Protein levels in human white adipose tissue, its stromal vascular fraction and primary adipocytes [1-235 of 1886]

Human white adipose tissue was profiled whole and as two of its cellular fractions, as part of a proteomic atlas of human fat cell development. The stromal vascular fraction holds the non-fat cells of the tissue, such as preadipocytes, endothelial cells and immune cells. Mature adipocytes are the lipid-laden cells that store triglyceride. When tissue is digested with collagenase and centrifuged, the buoyant adipocytes separate from the pelleted stromal vascular cells.

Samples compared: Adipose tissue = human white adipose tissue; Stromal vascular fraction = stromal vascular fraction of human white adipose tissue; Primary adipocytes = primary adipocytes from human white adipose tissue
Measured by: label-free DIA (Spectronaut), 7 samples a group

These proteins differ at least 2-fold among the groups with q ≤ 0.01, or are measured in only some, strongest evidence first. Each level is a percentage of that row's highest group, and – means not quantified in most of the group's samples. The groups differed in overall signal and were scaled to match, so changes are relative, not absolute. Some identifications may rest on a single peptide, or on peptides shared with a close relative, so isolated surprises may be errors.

Lumican (LUM)	Adipose tissue = 100, Stromal vascular fraction = 3, Primary adipocytes = <1
Decorin (DCN)	Adipose tissue = 100, Stromal vascular fraction = 6, Primary adipocytes = <1
Mimecan (OGN)	Adipose tissue = 100, Stromal vascular fraction = 5, Primary adipocytes = <1
Perilipin-1 (PLIN1)	Adipose tissue = 70, Stromal vascular fraction = 2, Primary adipocytes = 100
Glycerol-3-phosphate dehydrogenase [NAD(+)], cytoplasmic (GPD1)	Adipose tissue = 36, Stromal vascular fraction = 2, Primary adipocytes = 100
Collagen alpha-2(IV) chain (COL4A2)	Adipose tissue = 100, Stromal vascular fraction = 2, Primary adipocytes = 1
Collagen alpha-1(IV) chain (COL4A1)	Adipose tissue = 100, Stromal vascular fraction = 3, Primary adipocytes = 2
Basement membrane-specific heparan sulfate proteoglycan core protein (HSPG2)	Adipose tissue = 100, Stromal vascular fraction = 2, Primary adipocytes = 7
Isoform of Q96Q06, Perilipin-4 (PLIN4)	Adipose tissue = 88, Stromal vascular fraction = 2, Primary adipocytes = 100
Fibrinogen beta chain (FGB)	Adipose tissue = 100, Stromal vascular fraction = 2, Primary adipocytes = <1
Integrin beta-4 (ITGB4)	Adipose tissue = 1, Stromal vascular fraction = 2, Primary adipocytes = 100
Calretinin (CALB2)	Adipose tissue = 85, Stromal vascular fraction = 2, Primary adipocytes = 100
Multimerin-1 (MMRN1)	Adipose tissue = 38, Stromal vascular fraction = 2, Primary adipocytes = 100
Plastin-2 (LCP1)	Adipose tissue = 15, Stromal vascular fraction = 100, Primary adipocytes = 1
Chymase (CMA1)	Adipose tissue = 21, Stromal vascular fraction = 100, Primary adipocytes = 2
1-acylglycerol-3-phosphate O-acyltransferase ABHD5 (ABHD5)	Adipose tissue = 37, Stromal vascular fraction = 2, Primary adipocytes = 100
Prolargin (PRELP)	Adipose tissue = 100, Stromal vascular fraction = 7, Primary adipocytes = 2
Deoxynucleoside triphosphate triphosphohydrolase SAMHD1 (SAMHD1)	Adipose tissue = 22, Stromal vascular fraction = 100, Primary adipocytes = 5
Arachidonate 5-lipoxygenase-activating protein (ALOX5AP)	Adipose tissue = 9, Stromal vascular fraction = 100, Primary adipocytes = 2
Aminopeptidase N (ANPEP)	Adipose tissue = 39, Stromal vascular fraction = 100, Primary adipocytes = 3
Fumarylacetoacetase (FAH)	Adipose tissue = 33, Stromal vascular fraction = 4, Primary adipocytes = 100
Protein S100-B (S100B)	Adipose tissue = 21, Stromal vascular fraction = 2, Primary adipocytes = 100
Fibrinogen gamma chain (FGG)	Adipose tissue = 100, Stromal vascular fraction = 3, Primary adipocytes = 1
Collagen alpha-1(XV) chain (COL15A1)	Adipose tissue = 100, Stromal vascular fraction = 3, Primary adipocytes = –
FHF complex subunit HOOK-interacting protein 2B (FHIP2B)	Adipose tissue = 49, Stromal vascular fraction = 1, Primary adipocytes = 100
Fatty acid synthase (FASN)	Adipose tissue = 55, Stromal vascular fraction = 3, Primary adipocytes = 100
Cathepsin G (CTSG)	Adipose tissue = 15, Stromal vascular fraction = 100, Primary adipocytes = 2
Lysozyme C (LYZ)	Adipose tissue = 11, Stromal vascular fraction = 100, Primary adipocytes = 1
Laminin subunit alpha-4 (LAMA4)	Adipose tissue = 100, Stromal vascular fraction = 6, Primary adipocytes = 61
Nidogen-2 (NID2)	Adipose tissue = 100, Stromal vascular fraction = 4, Primary adipocytes = 23
Fibronectin (FN1)	Adipose tissue = 100, Stromal vascular fraction = 16, Primary adipocytes = 1
Protein S100-A9 (S100A9)	Adipose tissue = 18, Stromal vascular fraction = 100, Primary adipocytes = <1
Coronin-1A (CORO1A)	Adipose tissue = 17, Stromal vascular fraction = 100, Primary adipocytes = 2
Epithelial membrane protein 3 (EMP3)	Adipose tissue = 17, Stromal vascular fraction = 100, Primary adipocytes = 3
Hormone-sensitive lipase (LIPE)	Adipose tissue = 48, Stromal vascular fraction = 6, Primary adipocytes = 100
HLA class II histocompatibility antigen, DR alpha chain (HLA-DRA)	Adipose tissue = 34, Stromal vascular fraction = 100, Primary adipocytes = 3
Pyridoxal kinase (PDXK)	Adipose tissue = 25, Stromal vascular fraction = 6, Primary adipocytes = 100
Collagen alpha-1(XVIII) chain (COL18A1)	Adipose tissue = 100, Stromal vascular fraction = 6, Primary adipocytes = 3
Alpha-crystallin B chain (CRYAB)	Adipose tissue = 86, Stromal vascular fraction = 7, Primary adipocytes = 100
Tetranectin (CLEC3B)	Adipose tissue = 2, Stromal vascular fraction = 100, Primary adipocytes = –
Periostin (POSTN)	Adipose tissue = 100, Stromal vascular fraction = 14, Primary adipocytes = 3
taurus) 47 kDa protein (ENSEMBL:ENSBTAP00000024462)	Adipose tissue = 3, Stromal vascular fraction = 100, Primary adipocytes = 8
HLA class I histocompatibility antigen, B alpha chain (HLA-B)	Adipose tissue = 38, Stromal vascular fraction = 100, Primary adipocytes = 5
Tropomyosin alpha-3 chain (TPM3)	Adipose tissue = 33, Stromal vascular fraction = 100, Primary adipocytes = 6
Long-chain-fatty-acid--CoA ligase 1 (ACSL1)	Adipose tissue = 46, Stromal vascular fraction = 6, Primary adipocytes = 100
CD44 antigen (CD44)	Adipose tissue = 36, Stromal vascular fraction = 100, Primary adipocytes = 9
Acyl-coenzyme A thioesterase 2, mitochondrial (ACOT2)	Adipose tissue = 3, Stromal vascular fraction = 2, Primary adipocytes = 100
cAMP-dependent protein kinase type II-beta regulatory subunit (PRKAR2B)	Adipose tissue = 57, Stromal vascular fraction = 7, Primary adipocytes = 100
Monoglyceride lipase (MGLL)	Adipose tissue = 28, Stromal vascular fraction = 6, Primary adipocytes = 100
Heat shock protein beta-6 (HSPB6)	Adipose tissue = 70, Stromal vascular fraction = 8, Primary adipocytes = 100
Nidogen-1 (NID1)	Adipose tissue = 100, Stromal vascular fraction = 8, Primary adipocytes = 53
Alpha-1-syntrophin (SNTA1)	Adipose tissue = 93, Stromal vascular fraction = 9, Primary adipocytes = 100
Cadherin-13 (CDH13)	Adipose tissue = 52, Stromal vascular fraction = 100, Primary adipocytes = 5
Coagulation factor XIII A chain (F13A1)	Adipose tissue = 57, Stromal vascular fraction = 100, Primary adipocytes = 4
Phosphoglucomutase-1 (PGM1)	Adipose tissue = 52, Stromal vascular fraction = 9, Primary adipocytes = 100
Myeloperoxidase (MPO)	Adipose tissue = 12, Stromal vascular fraction = 100, Primary adipocytes = 2
Adipogenesis regulatory factor (ADIRF)	Adipose tissue = 69, Stromal vascular fraction = 6, Primary adipocytes = 100
Serum amyloid P-component (APCS)	Adipose tissue = 100, Stromal vascular fraction = 58, Primary adipocytes = 5
Band 3 anion transport protein (SLC4A1)	Adipose tissue = 32, Stromal vascular fraction = 100, Primary adipocytes = 2
Fascin (FSCN1)	Adipose tissue = 48, Stromal vascular fraction = 100, Primary adipocytes = 4
Ankyrin repeat and SOCS box protein 6 (ASB6)	Adipose tissue = 69, Stromal vascular fraction = 7, Primary adipocytes = 100
Laminin subunit gamma-1 (LAMC1)	Adipose tissue = 100, Stromal vascular fraction = 9, Primary adipocytes = 51
Laminin subunit beta-2 (LAMB2)	Adipose tissue = 100, Stromal vascular fraction = 10, Primary adipocytes = 64
Histone H1.4 (H1-4)	Adipose tissue = 31, Stromal vascular fraction = 100, Primary adipocytes = 6
Ammonium transporter Rh type A (RHAG)	Adipose tissue = 28, Stromal vascular fraction = 100, Primary adipocytes = 2
Nucleolar protein 3 (NOL3)	Adipose tissue = 100, Stromal vascular fraction = 8, Primary adipocytes = 86
RNA-binding protein Raly (RALY)	Adipose tissue = 32, Stromal vascular fraction = 100, Primary adipocytes = 11
Histone H1.10 (H1-10)	Adipose tissue = 37, Stromal vascular fraction = 100, Primary adipocytes = 5
Lamin-B1 (LMNB1)	Adipose tissue = 26, Stromal vascular fraction = 100, Primary adipocytes = 4
Histone H2A.Z (H2AZ1/H2AZ2)	Adipose tissue = 19, Stromal vascular fraction = 100, Primary adipocytes = 6
Laminin subunit beta-1 (LAMB1)	Adipose tissue = 100, Stromal vascular fraction = 6, Primary adipocytes = 33
Histone H4 (H4C1)	Adipose tissue = 21, Stromal vascular fraction = 100, Primary adipocytes = 9
Immunoglobulin lambda-like polypeptide 5 (IGLL5)	Adipose tissue = 100, Stromal vascular fraction = 52, Primary adipocytes = 4
Isocitrate dehydrogenase [NADP] cytoplasmic (IDH1)	Adipose tissue = 44, Stromal vascular fraction = 10, Primary adipocytes = 100
KN motif and ankyrin repeat domain-containing protein 4 (KANK4)	Adipose tissue = 100, Stromal vascular fraction = 9, Primary adipocytes = 100
Bone marrow stromal antigen 2 (BST2)	Adipose tissue = 49, Stromal vascular fraction = 100, Primary adipocytes = 6
Galectin-12 (LGALS12)	Adipose tissue = 46, Stromal vascular fraction = 9, Primary adipocytes = 100
Fructose-bisphosphate aldolase C (ALDOC)	Adipose tissue = 69, Stromal vascular fraction = 6, Primary adipocytes = 100
Ferroptosis suppressor protein 1 (AIFM2)	Adipose tissue = 91, Stromal vascular fraction = 10, Primary adipocytes = 100
Cytoplasmic aconitate hydratase (ACO1)	Adipose tissue = 43, Stromal vascular fraction = 11, Primary adipocytes = 100
Talin-2 (TLN2)	Adipose tissue = 72, Stromal vascular fraction = 16, Primary adipocytes = 100
Small COPII coat GTPase SAR1B (SAR1B)	Adipose tissue = 43, Stromal vascular fraction = 14, Primary adipocytes = 100
Vitronectin (VTN)	Adipose tissue = 37, Stromal vascular fraction = 100, Primary adipocytes = 7
Alpha-synuclein (SNCA)	Adipose tissue = 100, Stromal vascular fraction = 65, Primary adipocytes = 2
Acetyl-CoA carboxylase 2 (ACACB)	Adipose tissue = 66, Stromal vascular fraction = 7, Primary adipocytes = 100
Histone H2B type 1-K (H2BC12/H2BC12L/H2BC5/…)	Adipose tissue = 24, Stromal vascular fraction = 100, Primary adipocytes = 9
Neutrophil elastase (ELANE)	Adipose tissue = 3, Stromal vascular fraction = 100, Primary adipocytes = 1
Isoform of P20231, Peptidase S1 domain-containing protein (TPSB2)	Adipose tissue = 33, Stromal vascular fraction = 100, Primary adipocytes = 5
Carbonic anhydrase 1 (CA1)	Adipose tissue = 100, Stromal vascular fraction = 34, Primary adipocytes = 1
SURP and G-patch domain-containing protein 2 (SUGP2)	Adipose tissue = 100, Stromal vascular fraction = <1, Primary adipocytes = –
Protein PML (PML)	Adipose tissue = 46, Stromal vascular fraction = 100, Primary adipocytes = 10
Unconventional myosin-Ib (MYO1B)	Adipose tissue = 53, Stromal vascular fraction = 100, Primary adipocytes = 7
Periplakin (PPL)	Adipose tissue = 41, Stromal vascular fraction = 100, Primary adipocytes = 7
Hemoglobin subunit alpha (HBA1)	Adipose tissue = 100, Stromal vascular fraction = 65, Primary adipocytes = 3
Immunoglobulin kappa variable 3D-11 (IGKV3D-11/IGKV3-11)	Adipose tissue = 100, Stromal vascular fraction = 16, Primary adipocytes = 8
Interferon-induced transmembrane protein 3 (IFITM3)	Adipose tissue = 39, Stromal vascular fraction = 100, Primary adipocytes = 8
Testin (TES)	Adipose tissue = 48, Stromal vascular fraction = 100, Primary adipocytes = 9
Hydroxyacid-oxoacid transhydrogenase, mitochondrial (ADHFE1)	Adipose tissue = 7, Stromal vascular fraction = 2, Primary adipocytes = 100
Actin, aortic smooth muscle (ACTA2)	Adipose tissue = 100, Stromal vascular fraction = 73, Primary adipocytes = 8
Lactotransferrin (LTF)	Adipose tissue = 10, Stromal vascular fraction = 100, Primary adipocytes = 2
Alpha-2-macroglobulin (A2M)	Adipose tissue = 63, Stromal vascular fraction = 100, Primary adipocytes = 8
Extracellular superoxide dismutase [Cu-Zn] (SOD3)	Adipose tissue = 100, Stromal vascular fraction = 7, Primary adipocytes = 9
Immunoglobulin heavy constant gamma 1 (IGHG1)	Adipose tissue = 100, Stromal vascular fraction = 30, Primary adipocytes = 8
Retinoid-binding protein 7 (RBP7)	Adipose tissue = 35, Stromal vascular fraction = 100, Primary adipocytes = 4
Isoform of Q15651, High mobility group nucleosome-binding domain-containing protein 3 (HMGN3)	Adipose tissue = 52, Stromal vascular fraction = 100, Primary adipocytes = 8
Sorbin and SH3 domain-containing protein 1 (SORBS1)	Adipose tissue = 100, Stromal vascular fraction = 10, Primary adipocytes = 94
Heat shock 70 kDa protein 12A (HSPA12A)	Adipose tissue = 43, Stromal vascular fraction = 10, Primary adipocytes = 100
Tropomyosin alpha-1 chain (TPM1)	Adipose tissue = 82, Stromal vascular fraction = 100, Primary adipocytes = 12
Microsomal glutathione S-transferase 1 (MGST1)	Adipose tissue = 19, Stromal vascular fraction = 13, Primary adipocytes = 100
Patatin-like phospholipase domain-containing protein 2 (PNPLA2)	Adipose tissue = 73, Stromal vascular fraction = 11, Primary adipocytes = 100
Myeloblastin (PRTN3)	Adipose tissue = 10, Stromal vascular fraction = 100, Primary adipocytes = 2
Claudin-5 (CLDN5)	Adipose tissue = 45, Stromal vascular fraction = 100, Primary adipocytes = 5
Acetyl-coenzyme A synthetase, cytoplasmic (ACSS2)	Adipose tissue = 46, Stromal vascular fraction = 9, Primary adipocytes = 100
C-1-tetrahydrofolate synthase, cytoplasmic (MTHFD1)	Adipose tissue = 56, Stromal vascular fraction = 14, Primary adipocytes = 100
Gamma-synuclein (SNCG)	Adipose tissue = 91, Stromal vascular fraction = 10, Primary adipocytes = 100
Glycogen phosphorylase, liver form (PYGL)	Adipose tissue = 55, Stromal vascular fraction = 11, Primary adipocytes = 100
L-lactate dehydrogenase B chain (LDHB)	Adipose tissue = 40, Stromal vascular fraction = 10, Primary adipocytes = 100
Collagen alpha-2(V) chain (COL5A2)	Adipose tissue = 100, Stromal vascular fraction = 31, Primary adipocytes = 5
Rho GDP-dissociation inhibitor 2 (ARHGDIB)	Adipose tissue = 43, Stromal vascular fraction = 100, Primary adipocytes = 8
Ubiquitin carboxyl-terminal hydrolase isozyme L1 (UCHL1)	Adipose tissue = 38, Stromal vascular fraction = 4, Primary adipocytes = 100
Myeloid cell nuclear differentiation antigen (MNDA)	Adipose tissue = 3, Stromal vascular fraction = 100, Primary adipocytes = –
HLA class II histocompatibility antigen, DRB1 beta chain (HLA-DRB1)	Adipose tissue = 32, Stromal vascular fraction = 100, Primary adipocytes = 8
Dihydropyrimidinase-related protein 3 (DPYSL3)	Adipose tissue = 48, Stromal vascular fraction = 100, Primary adipocytes = 8
ATP5MF-PTCD1 readthrough, PPR_long domain-containing protein (ATP5MF-PTCD1)	Adipose tissue = 8, Stromal vascular fraction = 16, Primary adipocytes = 100
Pleckstrin homology-like domain family B member 1 (PHLDB1)	Adipose tissue = 96, Stromal vascular fraction = 14, Primary adipocytes = 100
Cytochrome b5 (CYB5A)	Adipose tissue = 70, Stromal vascular fraction = 12, Primary adipocytes = 100
Fibromodulin (FMOD)	Adipose tissue = 100, Stromal vascular fraction = 7, Primary adipocytes = –
Platelet endothelial cell adhesion molecule (PECAM1)	Adipose tissue = 73, Stromal vascular fraction = 100, Primary adipocytes = 9
Histone H1.5 (H1-5)	Adipose tissue = 58, Stromal vascular fraction = 100, Primary adipocytes = 9
EMILIN-1 (EMILIN1)	Adipose tissue = 100, Stromal vascular fraction = 7, Primary adipocytes = –
Sideroflexin-3 (SFXN3)	Adipose tissue = 29, Stromal vascular fraction = 100, Primary adipocytes = 13
Hepatoma-derived growth factor-related protein 2 (HDGFL2)	Adipose tissue = 59, Stromal vascular fraction = 100, Primary adipocytes = 12
Double-stranded RNA-specific adenosine deaminase (ADAR)	Adipose tissue = 45, Stromal vascular fraction = 100, Primary adipocytes = 10
Isoform of P01877, Immunoglobulin heavy constant alpha 2 (IGHA2)	Adipose tissue = 100, Stromal vascular fraction = 9, Primary adipocytes = 5
Annexin A3 (ANXA3)	Adipose tissue = 32, Stromal vascular fraction = 100, Primary adipocytes = 6
DnaJ homolog subfamily C member 16 (DNAJC16)	Adipose tissue = 45, Stromal vascular fraction = 100, Primary adipocytes = 2
taurus) 55 kDa protein (ENSEMBL:ENSBTAP00000018574)	Adipose tissue = –, Stromal vascular fraction = 100, Primary adipocytes = 3
Vasodilator-stimulated phosphoprotein (VASP)	Adipose tissue = 81, Stromal vascular fraction = 100, Primary adipocytes = 14
Nestin (NES)	Adipose tissue = 100, Stromal vascular fraction = 88, Primary adipocytes = 7
Mitochondrial pyruvate carrier 1 (MPC1)	Adipose tissue = 15, Stromal vascular fraction = 9, Primary adipocytes = 100
Beta-hexosaminidase subunit beta (HEXB)	Adipose tissue = 27, Stromal vascular fraction = 100, Primary adipocytes = 9
Tapasin (TAPBP)	Adipose tissue = 31, Stromal vascular fraction = 100, Primary adipocytes = 11
Aldo-keto reductase family 1 member C2 (AKR1C2)	Adipose tissue = 50, Stromal vascular fraction = 11, Primary adipocytes = 100
Fibrillin-1 (FBN1)	Adipose tissue = 100, Stromal vascular fraction = 80, Primary adipocytes = 6
Cysteine and glycine-rich protein 1 (CSRP1)	Adipose tissue = 84, Stromal vascular fraction = 100, Primary adipocytes = 8
Lamina-associated polypeptide 2, isoforms beta/gamma (TMPO)	Adipose tissue = 61, Stromal vascular fraction = 100, Primary adipocytes = 10
Cytosolic 10-formyltetrahydrofolate dehydrogenase (ALDH1L1)	Adipose tissue = 50, Stromal vascular fraction = 11, Primary adipocytes = 100
Tropomyosin alpha-4 chain (TPM4)	Adipose tissue = 92, Stromal vascular fraction = 100, Primary adipocytes = 15
14-3-3 protein gamma (YWHAG)	Adipose tissue = 74, Stromal vascular fraction = 18, Primary adipocytes = 100
Isoform of Q9HBL0, Tensin-1 (TNS1)	Adipose tissue = 74, Stromal vascular fraction = 17, Primary adipocytes = 100
BTB/POZ domain-containing protein KCTD12 (KCTD12)	Adipose tissue = 56, Stromal vascular fraction = 100, Primary adipocytes = 13
Non-histone chromosomal protein HMG-14 (HMGN1)	Adipose tissue = 44, Stromal vascular fraction = 100, Primary adipocytes = 13
Isoform of Q16851, UTP--glucose-1-phosphate uridylyltransferase (UGP2)	Adipose tissue = 100, Stromal vascular fraction = 53, Primary adipocytes = 8
Nurim (NRM)	Adipose tissue = 20, Stromal vascular fraction = 100, Primary adipocytes = 11
Protein S100-A1 (S100A1)	Adipose tissue = 4, Stromal vascular fraction = –, Primary adipocytes = 100
Core histone macro-H2A.1 (MACROH2A1)	Adipose tissue = 29, Stromal vascular fraction = 100, Primary adipocytes = 12
Rho GTPase-activating protein 18 (ARHGAP18)	Adipose tissue = 35, Stromal vascular fraction = 100, Primary adipocytes = 16
Protein-glutamine gamma-glutamyltransferase 2 (TGM2)	Adipose tissue = 100, Stromal vascular fraction = 78, Primary adipocytes = 10
Stathmin (STMN1)	Adipose tissue = 59, Stromal vascular fraction = 100, Primary adipocytes = 10
Immunoglobulin kappa variable 3-20 (IGKV3-20)	Adipose tissue = 100, Stromal vascular fraction = 20, Primary adipocytes = 8
Proto-oncogene tyrosine-protein kinase receptor Ret (RET)	Adipose tissue = 100, Stromal vascular fraction = 10, Primary adipocytes = 8
Heterochromatin protein 1-binding protein 3 (HP1BP3)	Adipose tissue = 27, Stromal vascular fraction = 100, Primary adipocytes = 13
Teneurin-3 (TENM3)	Adipose tissue = 19, Stromal vascular fraction = 100, Primary adipocytes = 7
Fibrinogen alpha chain (FGA)	Adipose tissue = 100, Stromal vascular fraction = 9, Primary adipocytes = 5
Aminoacylase-1 (ACY1)	Adipose tissue = 61, Stromal vascular fraction = 16, Primary adipocytes = 100
NADP-dependent malic enzyme (ME1)	Adipose tissue = 63, Stromal vascular fraction = 12, Primary adipocytes = 100
Argininosuccinate synthase (ASS1)	Adipose tissue = 52, Stromal vascular fraction = 17, Primary adipocytes = 100
Core histone macro-H2A.2 (MACROH2A2)	Adipose tissue = 24, Stromal vascular fraction = 100, Primary adipocytes = 9
EH domain-containing protein 2 (EHD2)	Adipose tissue = 38, Stromal vascular fraction = 15, Primary adipocytes = 100
Carbonic anhydrase 4 (CA4)	Adipose tissue = 46, Stromal vascular fraction = 100, Primary adipocytes = 7
Olfactory receptor 1M1 (OR1M1)	Adipose tissue = 31, Stromal vascular fraction = 13, Primary adipocytes = 100
Tubulointerstitial nephritis antigen-like (TINAGL1)	Adipose tissue = 100, Stromal vascular fraction = 14, Primary adipocytes = 70
Inter-alpha-trypsin inhibitor heavy chain H5 (ITIH5)	Adipose tissue = 100, Stromal vascular fraction = 16, Primary adipocytes = 17
Prothymosin alpha (PTMA)	Adipose tissue = 64, Stromal vascular fraction = 100, Primary adipocytes = 11
Complement C3 (C3)	Adipose tissue = 100, Stromal vascular fraction = 48, Primary adipocytes = 10
Geranylgeranyl transferase type-2 subunit beta (RABGGTB)	Adipose tissue = 20, Stromal vascular fraction = 10, Primary adipocytes = 100
Aldo-keto reductase family 1 member C3 (AKR1C3)	Adipose tissue = 55, Stromal vascular fraction = 14, Primary adipocytes = 100
Heterogeneous nuclear ribonucleoprotein F (HNRNPF)	Adipose tissue = 34, Stromal vascular fraction = 100, Primary adipocytes = 15
Cathelicidin antimicrobial peptide (CAMP)	Adipose tissue = 5, Stromal vascular fraction = 100, Primary adipocytes = 4
Complement C4-A (C4A)	Adipose tissue = 35, Stromal vascular fraction = 100, Primary adipocytes = 7
Aldehyde dehydrogenase family 3 member A2 (ALDH3A2)	Adipose tissue = 50, Stromal vascular fraction = 17, Primary adipocytes = 100
Ethylmalonyl-CoA decarboxylase (ECHDC1)	Adipose tissue = 68, Stromal vascular fraction = 13, Primary adipocytes = 100
Glutathione hydrolase 5 proenzyme (GGT5)	Adipose tissue = 45, Stromal vascular fraction = 100, Primary adipocytes = 6
Lamin-B2 (LMNB2)	Adipose tissue = 57, Stromal vascular fraction = 100, Primary adipocytes = 17
Scaffold protein ILK (ILK)	Adipose tissue = 31, Stromal vascular fraction = 14, Primary adipocytes = 100
Hydroxyacyl-coenzyme A dehydrogenase, mitochondrial (HADH)	Adipose tissue = 31, Stromal vascular fraction = 15, Primary adipocytes = 100
Protein S100-A8 (S100A8)	Adipose tissue = 20, Stromal vascular fraction = 100, Primary adipocytes = 5
Protein RRP5 homolog (PDCD11)	Adipose tissue = 100, Stromal vascular fraction = 32, Primary adipocytes = 7
Hemoglobin subunit delta (HBD)	Adipose tissue = 100, Stromal vascular fraction = 56, Primary adipocytes = 4
Latexin (LXN)	Adipose tissue = 100, Stromal vascular fraction = 90, Primary adipocytes = 10
Tenascin-X (TNXB)	Adipose tissue = 100, Stromal vascular fraction = 19, Primary adipocytes = 11
Endonuclease domain-containing 1 protein (ENDOD1)	Adipose tissue = 33, Stromal vascular fraction = 100, Primary adipocytes = 11
Apolipoprotein C-III (APOC3)	Adipose tissue = 100, Stromal vascular fraction = 67, Primary adipocytes = 12
Hematopoietic lineage cell-specific protein (HCLS1)	Adipose tissue = 34, Stromal vascular fraction = 100, Primary adipocytes = 13
Antithrombin-III (SERPINC1)	Adipose tissue = 21, Stromal vascular fraction = 100, Primary adipocytes = 9
Thy-1 membrane glycoprotein (THY1)	Adipose tissue = 40, Stromal vascular fraction = 100, Primary adipocytes = 7
Proteasome subunit beta type-8 (PSMB8)	Adipose tissue = 45, Stromal vascular fraction = 100, Primary adipocytes = 13
Heat shock 70 kDa protein 12B (HSPA12B)	Adipose tissue = 58, Stromal vascular fraction = 100, Primary adipocytes = 9
Protein CDV3 homolog (CDV3)	Adipose tissue = 21, Stromal vascular fraction = 16, Primary adipocytes = 100
Malate dehydrogenase, cytoplasmic (MDH1)	Adipose tissue = 62, Stromal vascular fraction = 17, Primary adipocytes = 100
Histone H1.0 (H1-0)	Adipose tissue = 30, Stromal vascular fraction = 100, Primary adipocytes = 12
Collagen alpha-3(VI) chain (COL6A3)	Adipose tissue = 100, Stromal vascular fraction = 62, Primary adipocytes = 12
Adenylyl cyclase-associated protein 2 (CAP2)	Adipose tissue = 100, Stromal vascular fraction = 14, Primary adipocytes = 100
Collagen alpha-1(I) chain (COL1A1)	Adipose tissue = 100, Stromal vascular fraction = 10, Primary adipocytes = 7
Apolipoprotein A-IV (APOA4)	Adipose tissue = 100, Stromal vascular fraction = 12, Primary adipocytes = 18
Small COPII coat GTPase SAR1A (SAR1A)	Adipose tissue = 57, Stromal vascular fraction = 13, Primary adipocytes = 100
Mitochondrial pyruvate carrier 2 (MPC2)	Adipose tissue = 26, Stromal vascular fraction = 17, Primary adipocytes = 100
Ankyrin-1 (ANK1)	Adipose tissue = 57, Stromal vascular fraction = 100, Primary adipocytes = 5
Alpha-1-antitrypsin (SERPINA1)	Adipose tissue = 100, Stromal vascular fraction = 16, Primary adipocytes = 8
A-kinase anchor protein 12 (AKAP12)	Adipose tissue = 100, Stromal vascular fraction = 15, Primary adipocytes = 89
Transforming growth factor-beta-induced protein ig-h3 (TGFBI)	Adipose tissue = 100, Stromal vascular fraction = 48, Primary adipocytes = 9
Glypican-1 (GPC1)	Adipose tissue = 100, Stromal vascular fraction = 10, Primary adipocytes = 14
Leucine-rich repeat flightless-interacting protein 1 (LRRFIP1)	Adipose tissue = 54, Stromal vascular fraction = 100, Primary adipocytes = 13
Dihydropteridine reductase (QDPR)	Adipose tissue = 34, Stromal vascular fraction = 13, Primary adipocytes = 100
Receptor-type tyrosine-protein phosphatase C (PTPRC)	Adipose tissue = 12, Stromal vascular fraction = 100, Primary adipocytes = –
BBSome complex member BBS7 (BBS7)	Adipose tissue = 100, Stromal vascular fraction = 10, Primary adipocytes = –
Carbonic anhydrase 2 (CA2)	Adipose tissue = 100, Stromal vascular fraction = 58, Primary adipocytes = 5
Protein 4.2 (EPB42)	Adipose tissue = 66, Stromal vascular fraction = 100, Primary adipocytes = 3
DCN1-like protein 3 (DCUN1D3)	Adipose tissue = 75, Stromal vascular fraction = 22, Primary adipocytes = 100
Cell cycle and apoptosis regulator protein 2 (CCAR2)	Adipose tissue = 54, Stromal vascular fraction = 100, Primary adipocytes = 22
Isoform of Q16555, Dihydropyrimidinase-related protein 2 (DPYSL2)	Adipose tissue = 43, Stromal vascular fraction = 100, Primary adipocytes = 18
Arginine and glutamate-rich protein 1 (ARGLU1)	Adipose tissue = 69, Stromal vascular fraction = 100, Primary adipocytes = 20
Serotransferrin (TF)	Adipose tissue = 100, Stromal vascular fraction = 12, Primary adipocytes = 15
Barrier-to-autointegration factor (BANF1)	Adipose tissue = 28, Stromal vascular fraction = 100, Primary adipocytes = 18
Myosin-9 (MYH9)	Adipose tissue = 60, Stromal vascular fraction = 100, Primary adipocytes = 22
Lysosomal acid lipase/cholesteryl ester hydrolase (LIPA)	Adipose tissue = 31, Stromal vascular fraction = 100, Primary adipocytes = 14
taurus) similar to alpha-2-macroglobulin isoform 1 (ENSEMBL:ENSBTAP00000024146)	Adipose tissue = –, Stromal vascular fraction = 100, Primary adipocytes = 3
Tropomyosin beta chain (TPM2)	Adipose tissue = 100, Stromal vascular fraction = 68, Primary adipocytes = 14
Glycogen phosphorylase, brain form (PYGB)	Adipose tissue = 63, Stromal vascular fraction = 25, Primary adipocytes = 100
2-iminobutanoate/2-iminopropanoate deaminase (RIDA)	Adipose tissue = 59, Stromal vascular fraction = 14, Primary adipocytes = 100
Immunoglobulin lambda constant 2 (IGLC2/IGLC3)	Adipose tissue = 100, Stromal vascular fraction = 18, Primary adipocytes = 5
Bcl-2-like protein 2 (BCL2L2)	Adipose tissue = 69, Stromal vascular fraction = 100, Primary adipocytes = 19
Alpha-2-HS-glycoprotein (AHSG)	Adipose tissue = 100, Stromal vascular fraction = 15, Primary adipocytes = 16
Filamin-B (FLNB)	Adipose tissue = 63, Stromal vascular fraction = 100, Primary adipocytes = 15
Cohesin subunit SA-2 (STAG2)	Adipose tissue = 69, Stromal vascular fraction = 100, Primary adipocytes = 8

Whole tissue is richest in extracellular matrix proteins such as lumican, decorin, mimecan and basement-membrane collagen IV, and also in fibrinogen chains, which reflects blood held in the tissue. The stromal vascular fraction peaks in immune-cell proteins such as chymase, cathepsin G, lysozyme and plastin-2, while adipocytes peak in perilipin-1, perilipin-4, ABHD5, glycerol-3-phosphate dehydrogenase and fatty acid synthase. A few markers of other cell types, such as multimerin-1, calretinin and integrin beta-4, also peak in the adipocyte fraction, which suggests that the isolated adipocytes carry along some other cells.